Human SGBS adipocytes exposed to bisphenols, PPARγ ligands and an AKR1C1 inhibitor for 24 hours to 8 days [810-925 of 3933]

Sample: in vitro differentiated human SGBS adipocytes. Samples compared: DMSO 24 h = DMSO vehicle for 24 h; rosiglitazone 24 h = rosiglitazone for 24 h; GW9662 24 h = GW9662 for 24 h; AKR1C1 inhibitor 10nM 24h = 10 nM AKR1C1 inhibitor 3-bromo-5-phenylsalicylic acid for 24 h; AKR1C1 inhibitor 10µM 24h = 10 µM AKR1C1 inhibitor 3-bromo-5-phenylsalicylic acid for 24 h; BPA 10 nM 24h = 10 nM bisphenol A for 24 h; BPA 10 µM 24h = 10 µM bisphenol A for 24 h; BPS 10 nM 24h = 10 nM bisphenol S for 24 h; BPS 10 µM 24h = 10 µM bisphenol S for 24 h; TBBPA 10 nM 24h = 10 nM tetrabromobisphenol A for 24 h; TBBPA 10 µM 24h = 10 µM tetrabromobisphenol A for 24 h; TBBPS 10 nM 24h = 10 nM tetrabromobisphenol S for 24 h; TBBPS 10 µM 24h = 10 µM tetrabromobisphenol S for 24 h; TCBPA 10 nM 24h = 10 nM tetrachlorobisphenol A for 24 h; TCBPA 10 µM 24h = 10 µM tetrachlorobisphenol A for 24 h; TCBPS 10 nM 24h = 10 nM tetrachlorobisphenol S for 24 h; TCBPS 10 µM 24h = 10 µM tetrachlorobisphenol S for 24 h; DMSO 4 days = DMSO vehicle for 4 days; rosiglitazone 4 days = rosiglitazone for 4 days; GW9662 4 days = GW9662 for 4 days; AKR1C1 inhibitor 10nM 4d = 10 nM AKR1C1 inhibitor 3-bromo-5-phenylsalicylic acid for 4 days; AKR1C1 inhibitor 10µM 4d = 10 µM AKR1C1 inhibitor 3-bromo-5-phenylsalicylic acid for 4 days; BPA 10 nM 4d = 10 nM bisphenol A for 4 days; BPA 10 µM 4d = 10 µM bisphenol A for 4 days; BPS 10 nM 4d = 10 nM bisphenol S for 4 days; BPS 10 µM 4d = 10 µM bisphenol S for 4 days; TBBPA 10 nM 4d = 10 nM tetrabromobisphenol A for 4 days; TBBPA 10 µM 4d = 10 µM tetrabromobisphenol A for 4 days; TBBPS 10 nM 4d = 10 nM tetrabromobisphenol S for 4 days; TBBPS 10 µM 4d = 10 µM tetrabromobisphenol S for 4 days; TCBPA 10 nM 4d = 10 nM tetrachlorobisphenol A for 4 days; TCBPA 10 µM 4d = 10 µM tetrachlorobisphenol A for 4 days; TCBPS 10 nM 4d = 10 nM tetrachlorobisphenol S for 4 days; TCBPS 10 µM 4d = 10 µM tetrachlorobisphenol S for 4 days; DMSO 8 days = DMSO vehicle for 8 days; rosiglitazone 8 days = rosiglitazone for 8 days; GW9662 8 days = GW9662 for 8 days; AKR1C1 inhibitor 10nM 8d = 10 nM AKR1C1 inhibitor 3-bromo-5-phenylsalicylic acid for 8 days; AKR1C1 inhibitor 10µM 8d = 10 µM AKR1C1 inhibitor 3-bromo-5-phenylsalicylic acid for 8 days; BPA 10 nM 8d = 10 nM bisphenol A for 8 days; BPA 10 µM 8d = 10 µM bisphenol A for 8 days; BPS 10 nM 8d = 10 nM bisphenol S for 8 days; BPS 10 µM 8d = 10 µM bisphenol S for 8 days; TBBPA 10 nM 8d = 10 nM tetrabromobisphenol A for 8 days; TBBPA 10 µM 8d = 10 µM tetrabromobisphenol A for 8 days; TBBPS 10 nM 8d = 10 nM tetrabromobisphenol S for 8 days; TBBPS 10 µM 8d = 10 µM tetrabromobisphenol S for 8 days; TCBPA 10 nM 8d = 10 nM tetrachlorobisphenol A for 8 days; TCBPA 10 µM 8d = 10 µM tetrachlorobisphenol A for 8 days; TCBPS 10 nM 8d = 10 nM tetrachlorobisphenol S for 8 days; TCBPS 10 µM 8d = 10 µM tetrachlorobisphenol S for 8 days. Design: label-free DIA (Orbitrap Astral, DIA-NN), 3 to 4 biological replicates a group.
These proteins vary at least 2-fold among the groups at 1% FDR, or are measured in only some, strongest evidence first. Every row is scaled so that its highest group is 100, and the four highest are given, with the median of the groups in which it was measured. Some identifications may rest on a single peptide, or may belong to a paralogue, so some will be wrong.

Symbol	Protein name	Levels
COLGALT1	Procollagen galactosyltransferase 1	BPA 10 µM 8d (100), BPA 10 nM 8d (93), BPS 10 nM 8d (91), TBBPS 10 nM 8d (89), median of 51 (75)
CCN2	CCN family member 2	AKR1C1 inhibitor 10nM 24h (100), BPS 10 nM 24h (88), TBBPS 10 nM 24h (79), TCBPA 10 nM 24h (78), median of 51 (57)
PIP4P2	Type 2 phosphatidylinositol 4,5-bisphosphate 4-phosphatase	TCBPA 10 µM 8d (100), TBBPA 10 µM 8d (90), TBBPA 10 µM 4d (77), TCBPA 10 µM 4d (76), median of 51 (56)
PTGS1	Prostaglandin G/H synthase 1	GW9662 24 h (100), DMSO 24 h (99), rosiglitazone 24 h (89), TCBPA 10 µM 24h (85), median of 51 (61)
PTCD1	Pentatricopeptide repeat-containing protein 1, mitochondrial	rosiglitazone 4 days (100), AKR1C1 inhibitor 10µM 8d (94), rosiglitazone 8 days (93), TCBPS 10 µM 4d (93), median of 51 (78)
DPP4	Dipeptidyl peptidase 4	TBBPA 10 µM 8d (100), TCBPA 10 µM 8d (70), BPS 10 nM 8d (70), BPA 10 nM 8d (68), median of 51 (54)
MVD	Diphosphomevalonate decarboxylase	TBBPS 10 µM 8d (100), TCBPS 10 µM 8d (92), TBBPS 10 µM 4d (86), BPS 10 µM 8d (86), median of 51 (66)
H1-5	Histone H1.5	AKR1C1 inhibitor 10µM 24h (100), AKR1C1 inhibitor 10nM 24h (95), TBBPA 10 µM 8d (92), BPA 10 µM 24h (83), median of 51 (51)
HIGD2A	HIG1 domain family member 2A, mitochondrial	DMSO 24 h (100), GW9662 24 h (61), rosiglitazone 24 h (61), rosiglitazone 8 days (60), median of 48 (19)
WNT5A	Protein Wnt-5a	TBBPA 10 µM 8d (100), TCBPA 10 µM 4d (86), TCBPA 10 µM 8d (85), TBBPA 10 µM 4d (85), median of 51 (51)
PTDSS1	Phosphatidylserine synthase 1	GW9662 24 h (100), DMSO 24 h (99), TCBPA 10 µM 24h (93), TCBPS 10 nM 24h (90), median of 51 (72)
HNRNPR	Heterogeneous nuclear ribonucleoprotein R	AKR1C1 inhibitor 10nM 24h (100), AKR1C1 inhibitor 10µM 24h (100), TBBPA 10 µM 8d (79), TBBPS 10 µM 24h (71), median of 51 (40)
CRABP2	Cellular retinoic acid-binding protein 2	TBBPA 10 µM 24h (100), DMSO 24 h (98), TCBPA 10 µM 24h (95), TCBPA 10 nM 24h (93), median of 51 (63)
NPR3	Atrial natriuretic peptide receptor 3	BPA 10 nM 8d (100), AKR1C1 inhibitor 10nM 8d (97), DMSO 8 days (81), BPS 10 nM 8d (81), median of 51 (60)
CHLSN	Protein cholesin	rosiglitazone 24 h (100), GW9662 24 h (90), TBBPS 10 µM 24h (86), rosiglitazone 8 days (85), median of 51 (51)
EARS2	Nondiscriminating glutamyl-tRNA synthetase EARS2, mitochondrial	TCBPS 10 µM 8d (100), TBBPS 10 µM 8d (96), GW9662 24 h (95), AKR1C1 inhibitor 10µM 8d (93), median of 51 (81)
RPS26	Small ribosomal subunit protein eS26	TCBPS 10 µM 8d (100), TBBPS 10 µM 4d (100), BPS 10 µM 4d (93), BPA 10 nM 4d (89), median of 51 (74)
TSPAN4	Tetraspanin-4	TBBPA 10 µM 8d (100), BPS 10 nM 8d (56), TCBPA 10 µM 8d (55), BPA 10 nM 8d (53), median of 51 (39)
CD9	CD9 antigen	BPA 10 µM 8d (100), BPA 10 nM 8d (97), TBBPA 10 nM 8d (97), BPS 10 nM 8d (96), median of 51 (59)
RABIF	Guanine nucleotide exchange factor MSS4	BPS 10 µM 4d (100), TBBPS 10 µM 4d (99), BPS 10 µM 8d (77), TCBPS 10 µM 4d (77), median of 51 (45)
SLC22A5	Organic cation/carnitine transporter 2	TBBPS 10 µM 4d (100), rosiglitazone 8 days (99), TBBPS 10 µM 8d (93), rosiglitazone 4 days (83), median of 51 (47)
NCEH1	Neutral cholesterol ester hydrolase 1	TBBPA 10 µM 8d (100), TCBPA 10 µM 8d (68), TBBPA 10 µM 4d (64), TCBPA 10 µM 4d (59), median of 51 (40)
OGFR	Opioid growth factor receptor	rosiglitazone 4 days (100), rosiglitazone 8 days (96), rosiglitazone 24 h (91), TBBPS 10 µM 24h (87), median of 51 (63)
ABCA8	ABC-type organic anion transporter ABCA8	BPA 10 nM 8d (100), BPS 10 nM 8d (97), AKR1C1 inhibitor 10nM 8d (91), BPA 10 µM 8d (87), median of 51 (66)
NEK6	Serine/threonine-protein kinase Nek6	BPS 10 nM 8d (100), BPA 10 µM 8d (98), DMSO 8 days (98), TBBPA 10 nM 8d (98), median of 51 (83)
COL12A1	Collagen alpha-1(XII) chain	AKR1C1 inhibitor 10nM 4d (100), AKR1C1 inhibitor 10nM 8d (99), AKR1C1 inhibitor 10nM 24h (93), AKR1C1 inhibitor 10µM 24h (89), median of 51 (73)
PRNP	Major prion protein	TBBPA 10 µM 8d (100), TCBPA 10 µM 8d (90), DMSO 8 days (71), BPA 10 µM 8d (67), median of 51 (49)
MRPL30	Large ribosomal subunit protein uL30m	TCBPA 10 µM 4d (100), TBBPS 10 µM 4d (89), TCBPS 10 nM 4d (85), BPS 10 nM 4d (84), median of 51 (67)
THYN1	Thymocyte nuclear protein 1	rosiglitazone 4 days (100), rosiglitazone 8 days (94), TCBPA 10 µM 8d (89), TCBPA 10 nM 24h (80), median of 51 (57)
PEX1	Peroxisomal ATPase PEX1	TCBPS 10 µM 8d (100), TBBPS 10 µM 4d (99), TBBPS 10 µM 8d (97), TCBPS 10 µM 4d (93), median of 51 (68)
STAU1	Double-stranded RNA-binding protein Staufen homolog 1	rosiglitazone 8 days (100), rosiglitazone 4 days (98), TBBPS 10 µM 4d (92), TBBPS 10 µM 8d (90), median of 51 (69)
HSPA2	Heat shock-related 70 kDa protein 2	TCBPS 10 µM 8d (100), AKR1C1 inhibitor 10µM 8d (99), TBBPS 10 µM 8d (97), BPS 10 µM 8d (89), median of 51 (65)
ADAMTS15	A disintegrin and metalloproteinase with thrombospondin motifs 15	TBBPA 10 µM 8d (100), TCBPA 10 µM 8d (98), TBBPA 10 µM 4d (78), TCBPA 10 µM 4d (73), median of 51 (50)
FHOD1	FH1/FH2 domain-containing protein 1	BPS 10 nM 8d (100), BPA 10 nM 8d (98), BPA 10 µM 8d (94), DMSO 8 days (93), median of 51 (56)
RNPS1	RNA-binding protein with serine-rich domain 1	TCBPS 10 µM 24h (100), TCBPS 10 nM 24h (98), BPS 10 nM 24h (92), TBBPS 10 µM 24h (92), median of 51 (60)
AKT3	RAC-gamma serine/threonine-protein kinase	TBBPA 10 µM 8d (100), TCBPA 10 µM 8d (63), BPA 10 nM 8d (48), TBBPA 10 µM 4d (45), median of 51 (38)
ATG2A	Autophagy-related protein 2 homolog A	BPS 10 µM 8d (100), TCBPS 10 µM 4d (94), TCBPS 10 µM 8d (94), BPS 10 µM 4d (94), median of 51 (74)
NOP16	Nucleolar protein 16	rosiglitazone 24 h (100), DMSO 24 h (82), rosiglitazone 8 days (80), AKR1C1 inhibitor 10µM 24h (71), median of 51 (50)
GFM2	Ribosome-releasing factor 2, mitochondrial	TCBPS 10 µM 8d (100), GW9662 8 days (97), TBBPA 10 nM 8d (95), rosiglitazone 4 days (94), median of 51 (85)
COL5A2	Collagen alpha-2(V) chain	BPA 10 µM 8d (100), AKR1C1 inhibitor 10nM 4d (96), DMSO 24 h (95), BPA 10 nM 8d (94), median of 51 (77)
VCAN	Versican core protein	TCBPA 10 µM 8d (100), TCBPA 10 µM 4d (95), TBBPA 10 µM 8d (91), TBBPA 10 µM 4d (80), median of 51 (53)
MRTO4	mRNA turnover protein 4 homolog	AKR1C1 inhibitor 10µM 24h (100), AKR1C1 inhibitor 10nM 24h (95), rosiglitazone 24 h (74), TCBPS 10 µM 24h (68), median of 51 (46)
TCF25	Ribosome quality control complex subunit TCF25	DMSO 24 h (100), GW9662 24 h (88), rosiglitazone 24 h (85), TCBPA 10 µM 24h (81), median of 51 (68)
EOGT	EGF domain-specific O-linked N-acetylglucosamine transferase	BPA 10 nM 8d (100), DMSO 8 days (96), TCBPS 10 nM 8d (96), TBBPS 10 nM 8d (93), median of 51 (75)
ACSS1	Acetyl-coenzyme A synthetase 2-like, mitochondrial	TBBPA 10 µM 8d (100), BPA 10 nM 8d (94), BPS 10 nM 8d (88), AKR1C1 inhibitor 10nM 8d (84), median of 51 (55)
COL6A1	Collagen alpha-1(VI) chain	BPA 10 µM 8d (100), BPA 10 nM 8d (92), BPS 10 nM 8d (90), DMSO 8 days (84), median of 51 (67)
CISD2	CDGSH iron-sulfur domain-containing protein 2	TBBPA 10 µM 8d (100), rosiglitazone 8 days (70), TCBPA 10 µM 8d (70), TBBPS 10 µM 8d (62), median of 51 (38)
SLC25A4	ADP/ATP translocase 1	TBBPA 10 µM 8d (100), TBBPA 10 µM 4d (79), AKR1C1 inhibitor 10nM 8d (78), AKR1C1 inhibitor 10µM 8d (77), median of 51 (67)
PNPLA2	Patatin-like phospholipase domain-containing protein 2	TBBPA 10 µM 4d (100), TCBPA 10 µM 8d (99), TCBPA 10 µM 4d (89), TBBPA 10 µM 24h (77), median of 51 (44)
PCOLCE	Procollagen C-endopeptidase enhancer 1	BPS 10 nM 8d (100), TCBPA 10 µM 4d (97), BPA 10 nM 4d (94), TCBPA 10 nM 4d (93), median of 51 (64)
NCOA4	Nuclear receptor coactivator 4	rosiglitazone 24 h (100), TBBPS 10 µM 4d (94), TBBPS 10 µM 24h (93), rosiglitazone 4 days (88), median of 51 (65)
SLIRP	SRA stem-loop-interacting RNA-binding protein, mitochondrial	AKR1C1 inhibitor 10µM 8d (100), rosiglitazone 24 h (97), AKR1C1 inhibitor 10nM 24h (94), rosiglitazone 8 days (94), median of 51 (86)
FOXRED1	FAD-dependent oxidoreductase domain-containing protein 1	rosiglitazone 8 days (100), rosiglitazone 4 days (99), TCBPA 10 nM 24h (96), TBBPS 10 nM 24h (95), median of 51 (80)
TMF1	TATA element modulatory factor	TBBPA 10 µM 8d (100), TBBPA 10 µM 4d (63), TCBPA 10 µM 8d (62), TBBPA 10 µM 24h (56), median of 51 (39)
ITGB3	Integrin beta-3	TBBPA 10 µM 8d (100), TCBPA 10 µM 8d (80), TBBPA 10 µM 24h (51), TCBPA 10 µM 4d (51), median of 51 (38)
EPHX1	Epoxide hydrolase 1	TBBPA 10 µM 8d (100), GW9662 8 days (78), TCBPA 10 µM 8d (76), BPA 10 µM 8d (75), median of 51 (55)
PHGDH	D-3-phosphoglycerate dehydrogenase	TBBPA 10 µM 8d (100), TCBPA 10 µM 8d (90), TBBPA 10 µM 4d (79), TCBPA 10 µM 4d (73), median of 51 (46)
SLC16A3	Monocarboxylate transporter 4	DMSO 4 days (100), AKR1C1 inhibitor 10nM 24h (99), GW9662 4 days (96), BPS 10 nM 24h (95), median of 51 (81)
CASP7	Caspase-7	rosiglitazone 8 days (100), rosiglitazone 4 days (88), rosiglitazone 24 h (79), DMSO 24 h (78), median of 51 (57)
CHCHD7	Coiled-coil-helix-coiled-coil-helix domain-containing protein 7	rosiglitazone 8 days (100), rosiglitazone 4 days (66), rosiglitazone 24 h (63), GW9662 24 h (60), median of 51 (43)
ARFRP1	ADP-ribosylation factor-related protein 1	TBBPA 10 µM 4d (100), TCBPA 10 nM 24h (95), BPS 10 µM 4d (95), rosiglitazone 24 h (93), median of 51 (80)
ATP13A3	Polyamine-transporting ATPase 13A3	TBBPS 10 µM 24h (100), TCBPS 10 nM 24h (98), rosiglitazone 24 h (97), TCBPA 10 µM 24h (96), median of 51 (83)
OLFML3	Olfactomedin-like protein 3	TBBPS 10 nM 8d (100), TCBPS 10 nM 8d (99), BPA 10 nM 4d (96), TCBPA 10 nM 4d (94), median of 51 (57)
SLC6A9	Sodium- and chloride-dependent glycine transporter 1	TBBPA 10 µM 24h (100), TCBPA 10 nM 24h (90), TCBPA 10 µM 24h (87), TCBPA 10 µM 4d (84), median of 51 (56)
SCAMP5	Secretory carrier-associated membrane protein 5	rosiglitazone 4 days (100), TBBPS 10 µM 8d (98), rosiglitazone 8 days (95), TCBPS 10 µM 8d (89), median of 51 (61)
RALA	Ras-related protein Ral-A	TBBPA 10 µM 8d (100), TCBPA 10 µM 8d (65), DMSO 8 days (55), TBBPA 10 µM 4d (54), median of 51 (45)
SAP18	Histone deacetylase complex subunit SAP18	TBBPS 10 nM 24h (100), TBBPS 10 µM 24h (96), BPS 10 µM 24h (93), TCBPS 10 nM 24h (93), median of 51 (53)
ATP6V0A2	V-type proton ATPase 116 kDa subunit a 2	TBBPA 10 µM 8d (100), TCBPA 10 µM 8d (72), TBBPA 10 µM 4d (67), TCBPA 10 µM 4d (62), median of 51 (46)
SOD3	Extracellular superoxide dismutase [Cu-Zn]	DMSO 24 h (100), rosiglitazone 24 h (91), GW9662 24 h (87), TCBPA 10 nM 4d (85), median of 51 (69)
FKBP1A	Peptidyl-prolyl cis-trans isomerase FKBP1A	TCBPS 10 nM 24h (100), TBBPS 10 nM 24h (94), rosiglitazone 24 h (85), TBBPS 10 µM 24h (83), median of 51 (60)
MTMR3	Phosphatidylinositol-3,5-bisphosphate 3-phosphatase MTMR3	rosiglitazone 8 days (100), rosiglitazone 24 h (92), DMSO 24 h (91), rosiglitazone 4 days (85), median of 51 (67)
MAP1B	Microtubule-associated protein 1B	TBBPA 10 µM 8d (100), TCBPA 10 µM 8d (68), TBBPA 10 µM 4d (62), TCBPA 10 µM 4d (61), median of 51 (47)
NQO1	NAD(P)H dehydrogenase [quinone] 1	TBBPA 10 µM 8d (100), TCBPA 10 µM 8d (82), BPA 10 µM 8d (72), BPA 10 nM 8d (65), median of 51 (47)
MRPL15	Large ribosomal subunit protein uL15m	rosiglitazone 4 days (100), TCBPA 10 µM 4d (97), TBBPS 10 µM 4d (97), TCBPS 10 µM 8d (96), median of 51 (86)
FKBP14	Peptidyl-prolyl cis-trans isomerase FKBP14	BPA 10 µM 24h (100), BPS 10 µM 24h (99), BPS 10 nM 24h (95), TCBPS 10 µM 24h (93), median of 51 (53)
C2orf42	Uncharacterized protein C2orf42	TBBPS 10 nM 8d (100), AKR1C1 inhibitor 10µM 8d (96), AKR1C1 inhibitor 10nM 8d (92), TCBPA 10 nM 8d (90), median of 50 (57)
MLXIPL	Carbohydrate-responsive element-binding protein	DMSO 24 h (100), GW9662 24 h (97), rosiglitazone 24 h (95), rosiglitazone 4 days (90), median of 51 (66)
TDP2	Tyrosyl-DNA phosphodiesterase 2	TBBPA 10 µM 8d (100), TCBPA 10 µM 8d (45), TBBPA 10 µM 4d (37), TCBPA 10 µM 4d (34), median of 51 (25)
TMEM97	Sigma intracellular receptor 2	TBBPA 10 µM 8d (100), TCBPS 10 µM 8d (84), TBBPS 10 nM 4d (80), TBBPS 10 nM 8d (79), median of 51 (68)
GK	Glycerol kinase	TBBPA 10 µM 8d (100), TCBPA 10 µM 8d (96), TCBPA 10 µM 4d (64), rosiglitazone 8 days (62), median of 51 (42)
CST3	Cystatin-C	TBBPA 10 µM 8d (100), DMSO 8 days (53), TCBPA 10 nM 8d (52), TCBPS 10 nM 8d (52), median of 51 (39)
SLC25A32	Solute carrier family 25 member 32	TBBPA 10 µM 8d (100), TCBPA 10 µM 8d (83), TCBPA 10 µM 4d (71), TBBPA 10 µM 4d (70), median of 51 (41)
REXO2	Oligoribonuclease, mitochondrial	TBBPA 10 µM 8d (100), TCBPA 10 µM 8d (74), TBBPA 10 µM 4d (66), TCBPA 10 µM 4d (61), median of 51 (44)
LITAF	Lipopolysaccharide-induced tumor necrosis factor-alpha factor	TBBPA 10 µM 8d (100), BPA 10 µM 8d (70), TCBPA 10 µM 8d (69), AKR1C1 inhibitor 10nM 8d (67), median of 51 (42)
RRP9	U3 small nucleolar RNA-interacting protein 2	AKR1C1 inhibitor 10nM 24h (100), AKR1C1 inhibitor 10µM 24h (97), TCBPS 10 nM 24h (75), TBBPS 10 nM 24h (72), median of 51 (54)
RAB7B	Ras-related protein Rab-7b	BPA 10 µM 8d (100), TBBPA 10 nM 8d (93), TBBPS 10 nM 8d (90), TCBPS 10 nM 8d (90), median of 51 (60)
RALGAPA2	Ral GTPase-activating protein subunit alpha-2	AKR1C1 inhibitor 10nM 8d (100), TBBPS 10 nM 8d (93), TCBPS 10 nM 8d (93), TBBPS 10 nM 4d (92), median of 51 (80)
GCAT	2-amino-3-ketobutyrate coenzyme A ligase, mitochondrial	TBBPS 10 µM 24h (100), TCBPS 10 nM 24h (99), GW9662 24 h (99), DMSO 24 h (99), median of 51 (76)
FLNC	Filamin-C	TBBPA 10 µM 8d (100), TCBPA 10 µM 8d (64), TCBPA 10 µM 4d (58), TBBPA 10 µM 4d (56), median of 51 (47)
TPBG	Trophoblast glycoprotein	TBBPA 10 µM 8d (100), TCBPA 10 µM 8d (77), BPA 10 nM 8d (63), TBBPA 10 µM 4d (57), median of 51 (44)
TELO2	Telomere length regulation protein TEL2 homolog	DMSO 24 h (100), TCBPS 10 µM 24h (100), TCBPS 10 µM 4d (98), rosiglitazone 8 days (98), median of 51 (82)
KIAA1671	Uncharacterized protein KIAA1671	BPS 10 µM 8d (100), rosiglitazone 8 days (99), TCBPS 10 µM 8d (94), AKR1C1 inhibitor 10µM 8d (92), median of 46 (50)
TMEM38B	Trimeric intracellular cation channel type B	TBBPA 10 µM 8d (100), rosiglitazone 8 days (96), DMSO 24 h (88), rosiglitazone 24 h (85), median of 51 (59)
LIPG	Endothelial lipase	TBBPS 10 µM 4d (100), TBBPS 10 µM 8d (81), TCBPS 10 µM 4d (67), TCBPS 10 µM 8d (50), median of 43 (25)
GJA1	Gap junction alpha-1 protein	TBBPA 10 µM 8d (100), rosiglitazone 8 days (67), rosiglitazone 24 h (65), TCBPA 10 µM 8d (64), median of 51 (47)
NHSL1	NHS-like protein 1	TBBPA 10 µM 8d (100), TBBPA 10 µM 4d (94), TCBPA 10 µM 4d (89), TCBPA 10 µM 8d (77), median of 51 (45)
MAN1A2	Mannosyl-oligosaccharide 1,2-alpha-mannosidase IB	rosiglitazone 24 h (100), TBBPS 10 µM 24h (99), BPS 10 nM 24h (96), AKR1C1 inhibitor 10µM 24h (96), median of 51 (87)
NT5DC3	5'-nucleotidase domain-containing protein 3	rosiglitazone 8 days (100), TBBPS 10 µM 8d (83), TCBPS 10 µM 8d (80), rosiglitazone 4 days (77), median of 51 (51)
PIGM	GPI alpha-1,4-mannosyltransferase I, catalytic subunit	TBBPA 10 nM 4d (100), TBBPS 10 nM 4d (97), BPS 10 nM 4d (96), rosiglitazone 24 h (93), median of 51 (79)
H1-0	Histone H1.0	TBBPA 10 µM 8d (100), AKR1C1 inhibitor 10µM 24h (80), AKR1C1 inhibitor 10nM 24h (74), DMSO 24 h (65), median of 51 (42)
TRIM16	Tripartite motif-containing protein 16	TBBPA 10 µM 8d (100), TCBPA 10 µM 8d (81), TBBPA 10 µM 4d (64), TCBPA 10 µM 4d (59), median of 51 (45)
NR2F6	Nuclear receptor subfamily 2 group F member 6	rosiglitazone 4 days (100), TBBPA 10 nM 24h (96), DMSO 24 h (94), TBBPS 10 nM 24h (94), median of 50 (83)
MICAL1	[F-actin]-monooxygenase MICAL1	TBBPA 10 µM 8d (100), TBBPA 10 µM 4d (76), TCBPA 10 µM 4d (72), BPA 10 nM 8d (72), median of 51 (63)
FKBP10	Peptidyl-prolyl cis-trans isomerase FKBP10	BPA 10 nM 24h (100), TCBPA 10 µM 24h (99), TCBPS 10 nM 24h (97), AKR1C1 inhibitor 10nM 24h (96), median of 51 (66)
RPL37	Large ribosomal subunit protein eL37	TBBPS 10 µM 4d (100), TCBPS 10 µM 8d (96), BPS 10 nM 8d (90), TBBPS 10 nM 4d (90), median of 51 (66)
OVCA2	Esterase OVCA2	rosiglitazone 24 h (100), DMSO 24 h (95), rosiglitazone 4 days (95), rosiglitazone 8 days (94), median of 51 (77)
LRPAP1	Alpha-2-macroglobulin receptor-associated protein	BPS 10 nM 4d (100), BPA 10 µM 8d (100), BPA 10 µM 4d (99), BPS 10 µM 8d (98), median of 51 (93)
TMX2	Thioredoxin-related transmembrane protein 2	rosiglitazone 8 days (100), DMSO 24 h (95), rosiglitazone 4 days (95), rosiglitazone 24 h (93), median of 51 (75)
RPL27A	Large ribosomal subunit protein uL15	TBBPS 10 µM 4d (100), TCBPA 10 nM 24h (93), TCBPS 10 µM 4d (91), TBBPA 10 µM 4d (88), median of 51 (76)
SIPA1L1	Signal-induced proliferation-associated 1-like protein 1	TBBPA 10 µM 8d (100), TBBPA 10 µM 4d (60), TCBPA 10 µM 8d (59), TCBPA 10 µM 4d (58), median of 51 (45)
ARHGAP31	Rho GTPase-activating protein 31	rosiglitazone 24 h (100), rosiglitazone 4 days (84), rosiglitazone 8 days (83), TCBPS 10 µM 24h (77), median of 51 (58)
TNS1	Tensin-1	DMSO 24 h (100), AKR1C1 inhibitor 10µM 4d (100), AKR1C1 inhibitor 10nM 4d (100), AKR1C1 inhibitor 10nM 8d (99), median of 51 (82)
LRP1	Prolow-density lipoprotein receptor-related protein 1	TCBPA 10 µM 4d (100), BPA 10 µM 4d (99), BPS 10 nM 4d (96), BPA 10 µM 8d (96), median of 51 (90)
LRRC4C	Leucine-rich repeat-containing protein 4C	TCBPA 10 nM 8d (100), TBBPS 10 µM 8d (97), TCBPS 10 µM 8d (96), TBBPA 10 nM 8d (95), median of 51 (66)
BRAT1	Integrator complex assembly factor BRAT1	TBBPS 10 µM 4d (100), rosiglitazone 4 days (97), DMSO 24 h (94), TCBPS 10 µM 24h (93), median of 51 (79)
ACY1	Aminoacylase-1	rosiglitazone 8 days (100), TCBPS 10 µM 4d (92), BPS 10 µM 4d (89), rosiglitazone 4 days (88), median of 51 (74)